# Proteome of Arabidopsis Col-0 and gun1-102 seedlings grown with or without lincomycin (rows 1–89 of 539)

Whole Arabidopsis thaliana seedlings, wild-type Col-0 and the gun1-102 T-DNA mutant, were grown for six days on sucrose-containing Murashige and Skoog agar with or without 550 µM lincomycin, and their total protein was extracted. Lincomycin blocks translation inside plastids, which prevents chloroplasts from developing and triggers plastid-to-nucleus retrograde signalling. GUN1 is a chloroplast protein needed for this signalling; without it, nuclear genes for plastid proteins are not properly repressed when chloroplast biogenesis fails.

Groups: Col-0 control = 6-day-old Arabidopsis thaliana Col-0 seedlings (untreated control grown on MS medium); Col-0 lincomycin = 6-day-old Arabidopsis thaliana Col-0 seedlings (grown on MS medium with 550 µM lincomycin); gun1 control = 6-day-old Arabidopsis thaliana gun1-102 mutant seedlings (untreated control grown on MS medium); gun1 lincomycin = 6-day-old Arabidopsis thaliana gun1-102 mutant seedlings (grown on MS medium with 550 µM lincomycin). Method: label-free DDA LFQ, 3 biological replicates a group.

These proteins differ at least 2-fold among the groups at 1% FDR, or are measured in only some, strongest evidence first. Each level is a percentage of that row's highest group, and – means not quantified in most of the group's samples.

Small ribosomal subunit protein uS3c (rps3) [P56798]: Col-0 control = 100, Col-0 lincomycin = <1, gun1 control = 89, gun1 lincomycin = <1; Photosystem I P700 chlorophyll a apoprotein A1 (psaA) [P56766]: Col-0 control = 100, Col-0 lincomycin = <1, gun1 control = 84, gun1 lincomycin = <1; Beta carbonic anhydrase 1, chloroplastic (BCA1) [P27140]: Col-0 control = 100, Col-0 lincomycin = <1, gun1 control = 99, gun1 lincomycin = <1; ATP synthase subunit delta, chloroplastic (ATPD) [Q9SSS9]: Col-0 control = 100, Col-0 lincomycin = <1, gun1 control = 68, gun1 lincomycin = <1; Ribulose bisphosphate carboxylase small subunit 1B, chloroplastic (RBCS-1B) [P10796]: Col-0 control = 100, Col-0 lincomycin = <1, gun1 control = –, gun1 lincomycin = <1; Oxygen-evolving enhancer protein 3-2, chloroplastic (PSBQ2) [Q41932]: Col-0 control = 75, Col-0 lincomycin = <1, gun1 control = 100, gun1 lincomycin = <1; Photosystem I reaction center subunit II-1, chloroplastic (psaD1/PSAD2) [Q9S7H1]: Col-0 control = 100, Col-0 lincomycin = <1, gun1 control = 97, gun1 lincomycin = <1; Photosystem I reaction center subunit III, chloroplastic (PSAF) [Q9SHE8]: Col-0 control = 100, Col-0 lincomycin = <1, gun1 control = 66, gun1 lincomycin = <1; Cytochrome f (petA) [P56771]: Col-0 control = 100, Col-0 lincomycin = <1, gun1 control = 49, gun1 lincomycin = <1; Photosystem I chlorophyll a/b-binding protein 3-1, chloroplastic (LHCA3) [Q9SY97]: Col-0 control = 100, Col-0 lincomycin = <1, gun1 control = 81, gun1 lincomycin = <1; Chlorophyll a-b binding protein 4, chloroplastic (LHCA4) [P27521]: Col-0 control = 100, Col-0 lincomycin = <1, gun1 control = 41, gun1 lincomycin = <1; Photosystem I reaction center subunit IV A, chloroplastic (PSAE1) [Q9S831]: Col-0 control = 100, Col-0 lincomycin = <1, gun1 control = 76, gun1 lincomycin = <1; Chlorophyll a-b binding protein CP29.2, chloroplastic (LHCB4.2) [Q9XF88]: Col-0 control = 100, Col-0 lincomycin = <1, gun1 control = 46, gun1 lincomycin = <1; Chlorophyll a-b binding protein CP29.1, chloroplastic (LHCB4.1) [Q07473]: Col-0 control = 100, Col-0 lincomycin = <1, gun1 control = 64, gun1 lincomycin = <1; Photosystem II 22 kDa protein, chloroplastic (PSBS) [Q9XF91]: Col-0 control = 100, Col-0 lincomycin = <1, gun1 control = 86, gun1 lincomycin = <1; Photosystem I reaction center subunit XI, chloroplastic (PSAL) [Q9SUI4]: Col-0 control = 100, Col-0 lincomycin = <1, gun1 control = 87, gun1 lincomycin = 1; Protein PLASTID TRANSCRIPTIONALLY ACTIVE 16, chloroplastic (PTAC16) [Q9STF2]: Col-0 control = 100, Col-0 lincomycin = <1, gun1 control = 83, gun1 lincomycin = <1; Large ribosomal subunit protein uL5c (RPL5) [O04603]: Col-0 control = 100, Col-0 lincomycin = 1, gun1 control = 70, gun1 lincomycin = <1; Ribulose bisphosphate carboxylase small subunit 3B, chloroplastic (RBCS-3B/RBCS-2B) [P10798]: Col-0 control = 100, Col-0 lincomycin = <1, gun1 control = 88, gun1 lincomycin = <1; AT4g32260/F10M6_100 (PDE334) [Q42139]: Col-0 control = 100, Col-0 lincomycin = <1, gun1 control = 68, gun1 lincomycin = <1; Oxygen-evolving enhancer protein 3-1, chloroplastic (PSBQ1) [Q9XFT3]: Col-0 control = 100, Col-0 lincomycin = <1, gun1 control = 72, gun1 lincomycin = <1; Lipoxygenase 2, chloroplastic (LOX2) [P38418]: Col-0 control = 100, Col-0 lincomycin = <1, gun1 control = 74, gun1 lincomycin = <1; ATP synthase subunit beta, chloroplastic (atpB) [P19366]: Col-0 control = 100, Col-0 lincomycin = <1, gun1 control = 57, gun1 lincomycin = <1; ATP synthase subunit alpha, chloroplastic (atpA) [P56757]: Col-0 control = 100, Col-0 lincomycin = <1, gun1 control = 89, gun1 lincomycin = <1; Chlorophyll a-b binding protein 3, chloroplastic (LHCB3) [Q9S7M0]: Col-0 control = 100, Col-0 lincomycin = <1, gun1 control = –, gun1 lincomycin = <1; Chlorophyll a-b binding protein, chloroplastic (AXX17_At1g16590) [A0A178WK60]: Col-0 control = 100, Col-0 lincomycin = <1, gun1 control = 79, gun1 lincomycin = <1; Ferredoxin--NADP reductase, leaf isozyme 2, chloroplastic (LFNR2) [Q8W493]: Col-0 control = 89, Col-0 lincomycin = <1, gun1 control = 100, gun1 lincomycin = <1; Cytochrome b559 subunit alpha (psbE) [P56779]: Col-0 control = 100, Col-0 lincomycin = <1, gun1 control = 43, gun1 lincomycin = –; Ribulose bisphosphate carboxylase small subunit 1A, chloroplastic (RBCS-1A) [P10795]: Col-0 control = 100, Col-0 lincomycin = <1, gun1 control = 76, gun1 lincomycin = 1; Small ribosomal subunit protein uS17c (RPS17) [P16180]: Col-0 control = 100, Col-0 lincomycin = <1, gun1 control = 77, gun1 lincomycin = <1.
Phosphoribulokinase, chloroplastic (At1g32060) [P25697]: Col-0 control = 100, Col-0 lincomycin = <1, gun1 control = 63, gun1 lincomycin = 1; Chloroplast stem-loop binding protein of 41 kDa a, chloroplastic (CSP41A) [Q9LYA9]: Col-0 control = 90, Col-0 lincomycin = 1, gun1 control = 100, gun1 lincomycin = 1; Ribulose bisphosphate carboxylase large chain (rbcL) [O03042]: Col-0 control = 100, Col-0 lincomycin = <1, gun1 control = 68, gun1 lincomycin = <1; Large ribosomal subunit protein uL15c (RPL15) [P25873]: Col-0 control = 100, Col-0 lincomycin = 1, gun1 control = 73, gun1 lincomycin = <1; Magnesium protoporphyrin IX methyltransferase, chloroplastic (CHLM) [Q9SW18]: Col-0 control = 96, Col-0 lincomycin = <1, gun1 control = 100, gun1 lincomycin = <1; Chloroplast stem-loop binding protein of 41 kDa b, chloroplastic (CSP41B) [Q9SA52]: Col-0 control = 100, Col-0 lincomycin = 1, gun1 control = 86, gun1 lincomycin = 1; Photosystem II CP43 reaction center protein (psbC) [P56778]: Col-0 control = 100, Col-0 lincomycin = <1, gun1 control = 84, gun1 lincomycin = <1; Photosystem II protein D1 (psbA) [P83755]: Col-0 control = 100, Col-0 lincomycin = <1, gun1 control = 36, gun1 lincomycin = –; ATP synthase gamma chain 1, chloroplastic (ATPC1) [Q01908]: Col-0 control = 100, Col-0 lincomycin = 2, gun1 control = 99, gun1 lincomycin = 1; Protein HIGH CHLOROPHYLL FLUORESCENCE PHENOTYPE 244, chloroplastic (HCF244) [O65502]: Col-0 control = 100, Col-0 lincomycin = 1, gun1 control = 43, gun1 lincomycin = <1; Rhodanese-like domain-containing protein 4, chloroplastic (STR4) [Q9M158]: Col-0 control = 100, Col-0 lincomycin = 1, gun1 control = 59, gun1 lincomycin = 1; Protochlorophyllide reductase B, chloroplastic (PORB) [P21218]: Col-0 control = 100, Col-0 lincomycin = 3, gun1 control = 99, gun1 lincomycin = 3; Oxygen-evolving enhancer protein 1-2, chloroplastic (PSBO2) [Q9S841]: Col-0 control = 56, Col-0 lincomycin = <1, gun1 control = 100, gun1 lincomycin = <1; Glyceraldehyde-3-phosphate dehydrogenase GAPA2, chloroplastic (GAPA2) [Q9LPW0]: Col-0 control = 100, Col-0 lincomycin = 2, gun1 control = 75, gun1 lincomycin = 1; UPF0603 protein At1g54780, chloroplastic (At1g54780) [Q9ZVL6]: Col-0 control = 100, Col-0 lincomycin = 1, gun1 control = 95, gun1 lincomycin = 3; Beta carbonic anhydrase 2, chloroplastic (BCA2) [P42737]: Col-0 control = 100, Col-0 lincomycin = 2, gun1 control = 95, gun1 lincomycin = 2; Fructose-1,6-bisphosphatase 1, chloroplastic (CFBP1) [P25851]: Col-0 control = 100, Col-0 lincomycin = <1, gun1 control = 85, gun1 lincomycin = 1; Small ribosomal subunit protein uS5c (rps5) [P93014]: Col-0 control = 93, Col-0 lincomycin = <1, gun1 control = 100, gun1 lincomycin = <1; Protein REDUCED CHLOROPLAST COVERAGE 1 (REC1) [F4HS99]: Col-0 control = 72, Col-0 lincomycin = 2, gun1 control = 100, gun1 lincomycin = 2; Large ribosomal subunit protein bL9c (RPL9) [P25864]: Col-0 control = 100, Col-0 lincomycin = <1, gun1 control = 59, gun1 lincomycin = <1; Large ribosomal subunit protein uL14c (rpl14) [P56792]: Col-0 control = 100, Col-0 lincomycin = 2, gun1 control = 80, gun1 lincomycin = 1; Chlorophyll a-b binding protein 6, chloroplastic (LHCA1) [Q01667]: Col-0 control = 100, Col-0 lincomycin = <1, gun1 control = 15, gun1 lincomycin = <1; Oxygen-evolving enhancer protein 1-1, chloroplastic (PSBO1) [P23321]: Col-0 control = 74, Col-0 lincomycin = 3, gun1 control = 100, gun1 lincomycin = 3; ATP-dependent zinc metalloprotease FTSH 5, chloroplastic (FTSH5) [Q9FH02]: Col-0 control = 100, Col-0 lincomycin = 3, gun1 control = 91, gun1 lincomycin = 3; Large ribosomal subunit protein uL6c (RPL6) [O23049]: Col-0 control = 91, Col-0 lincomycin = 1, gun1 control = 100, gun1 lincomycin = 2; Thylakoid lumenal 29 kDa protein, chloroplastic (TL29) [P82281]: Col-0 control = 100, Col-0 lincomycin = <1, gun1 control = 17, gun1 lincomycin = <1; Photosystem II stability/assembly factor HCF136, chloroplastic (HCF136) [O82660]: Col-0 control = 100, Col-0 lincomycin = 1, gun1 control = 60, gun1 lincomycin = 1; Large ribosomal subunit protein bL17c (RPL17) [Q9M385]: Col-0 control = 73, Col-0 lincomycin = <1, gun1 control = 100, gun1 lincomycin = <1; ATP synthase subunit b, chloroplastic (atpF) [P56759]: Col-0 control = 94, Col-0 lincomycin = 1, gun1 control = 100, gun1 lincomycin = <1; Probable plastid-lipid-associated protein 8, chloroplastic (PAP8) [Q941D3]: Col-0 control = 100, Col-0 lincomycin = 3, gun1 control = 83, gun1 lincomycin = 4.
Chlorophyll a-b binding protein CP26, chloroplastic (LHCB5) [Q9XF89]: Col-0 control = 100, Col-0 lincomycin = 2, gun1 control = 65, gun1 lincomycin = 2; Large ribosomal subunit protein bL21c (RPL21) [P51412]: Col-0 control = 100, Col-0 lincomycin = 1, gun1 control = 66, gun1 lincomycin = 1; Phosphoglycolate phosphatase 1B, chloroplastic (PGLP1B/PGLP1A) [P0DKC4]: Col-0 control = 100, Col-0 lincomycin = 2, gun1 control = 60, gun1 lincomycin = 2; Large ribosomal subunit protein uL3c (RPL3A) [Q9SKX4]: Col-0 control = 100, Col-0 lincomycin = 3, gun1 control = 65, gun1 lincomycin = 2; Rieske (2Fe-2S) domain-containing protein (PSB33) [Q9C9I7]: Col-0 control = 100, Col-0 lincomycin = 4, gun1 control = 82, gun1 lincomycin = 3; Large ribosomal subunit protein bL31c (RPL31) [Q9FWS4]: Col-0 control = 100, Col-0 lincomycin = 1, gun1 control = 24, gun1 lincomycin = 2; Thylakoid lumenal 16.5 kDa protein, chloroplastic (At4g02530) [O22773]: Col-0 control = 100, Col-0 lincomycin = 1, gun1 control = 58, gun1 lincomycin = 1; Sedoheptulose-1,7-bisphosphatase, chloroplastic (At3g55800) [P46283]: Col-0 control = 100, Col-0 lincomycin = 6, gun1 control = 93, gun1 lincomycin = 6; Ribulose bisphosphate carboxylase/oxygenase activase, chloroplastic (RCA) [P10896]: Col-0 control = 100, Col-0 lincomycin = 5, gun1 control = 83, gun1 lincomycin = 5; D-glycerate 3-kinase, chloroplastic (GLYK) [Q944I4]: Col-0 control = 100, Col-0 lincomycin = 3, gun1 control = 44, gun1 lincomycin = 3; Chlorophyll a-b binding protein 2.1, chloroplastic (LHCB2.1/LHCB2.2/LHCB2.4) [Q9SHR7]: Col-0 control = 100, Col-0 lincomycin = 1, gun1 control = 80, gun1 lincomycin = 1; Ferredoxin--NADP reductase, leaf isozyme 1, chloroplastic (LFNR1) [Q9FKW6]: Col-0 control = 89, Col-0 lincomycin = 7, gun1 control = 100, gun1 lincomycin = 6; Small ribosomal subunit protein bS1c (RPS1) [Q93VC7]: Col-0 control = 89, Col-0 lincomycin = 3, gun1 control = 100, gun1 lincomycin = 3; Serine--glyoxylate aminotransferase (AGT1) [Q56YA5]: Col-0 control = 100, Col-0 lincomycin = 1, gun1 control = 81, gun1 lincomycin = 1; Malate dehydrogenase 2, peroxisomal (PMDH2) [Q9ZP05]: Col-0 control = 100, Col-0 lincomycin = 5, gun1 control = 86, gun1 lincomycin = 6; Glyceraldehyde-3-phosphate dehydrogenase GAPB, chloroplastic (GAPB) [P25857]: Col-0 control = 100, Col-0 lincomycin = 7, gun1 control = 86, gun1 lincomycin = 7; CBBY-like protein (CBBY) [Q94K71]: Col-0 control = 100, Col-0 lincomycin = 5, gun1 control = 65, gun1 lincomycin = 5; MAR-binding filament-like protein 1 (MFP1) [Q9LW85]: Col-0 control = 100, Col-0 lincomycin = 3, gun1 control = 55, gun1 lincomycin = 3; Glutamine synthetase, chloroplastic/mitochondrial (GLN2) [Q43127]: Col-0 control = 100, Col-0 lincomycin = 8, gun1 control = 88, gun1 lincomycin = 9; ATP-dependent Clp protease proteolytic subunit-related protein 1, chloroplastic (CLPR1) [Q9XJ35]: Col-0 control = 100, Col-0 lincomycin = 6, gun1 control = 92, gun1 lincomycin = 6; Glycerate dehydrogenase HPR, peroxisomal (HPR) [Q9C9W5]: Col-0 control = 100, Col-0 lincomycin = 7, gun1 control = 92, gun1 lincomycin = 7; GDSL esterase/lipase ESM1 (ESM1) [Q9LJG3]: Col-0 control = 100, Col-0 lincomycin = 3, gun1 control = 57, gun1 lincomycin = 3; Protochlorophyllide reductase C, chloroplastic (PORC) [O48741]: Col-0 control = 88, Col-0 lincomycin = 4, gun1 control = 100, gun1 lincomycin = 5; Thioredoxin F1, chloroplastic (At3g02730) [Q9XFH8]: Col-0 control = 87, Col-0 lincomycin = 4, gun1 control = 100, gun1 lincomycin = 3; Large ribosomal subunit protein uL4c (RPL4) [O50061]: Col-0 control = 100, Col-0 lincomycin = 3, gun1 control = 59, gun1 lincomycin = 4; Peroxiredoxin Q, chloroplastic (PRXQ) [Q9LU86]: Col-0 control = 100, Col-0 lincomycin = 4, gun1 control = 82, gun1 lincomycin = 5; Thylakoid soluble phosphoprotein (F13I12.120) [Q9SD66]: Col-0 control = 100, Col-0 lincomycin = <1, gun1 control = –, gun1 lincomycin = –; Protein THYLAKOID FORMATION 1, chloroplastic (THF1) [Q9SKT0]: Col-0 control = 97, Col-0 lincomycin = 4, gun1 control = 100, gun1 lincomycin = 4; Divinyl chlorophyllide a 8-vinyl-reductase, chloroplastic (DVR) [Q1H537]: Col-0 control = 86, Col-0 lincomycin = 7, gun1 control = 100, gun1 lincomycin = 8.

The most variable proteins are photosynthetic and plastid-translation components: photosystem I subunits, light-harvesting proteins, chloroplast ATP synthase, Rubisco small subunits and plastid ribosomal proteins. All of them fall close to zero in lincomycin-grown seedlings of both genotypes, while the two untreated genotypes are broadly similar. A few non-plastid proteins run the other way and are highest with lincomycin, among them a cytochrome c oxidase subunit 5C and reticulon-like protein B3, in line with the proposed mitochondrial compensation when chloroplasts fail.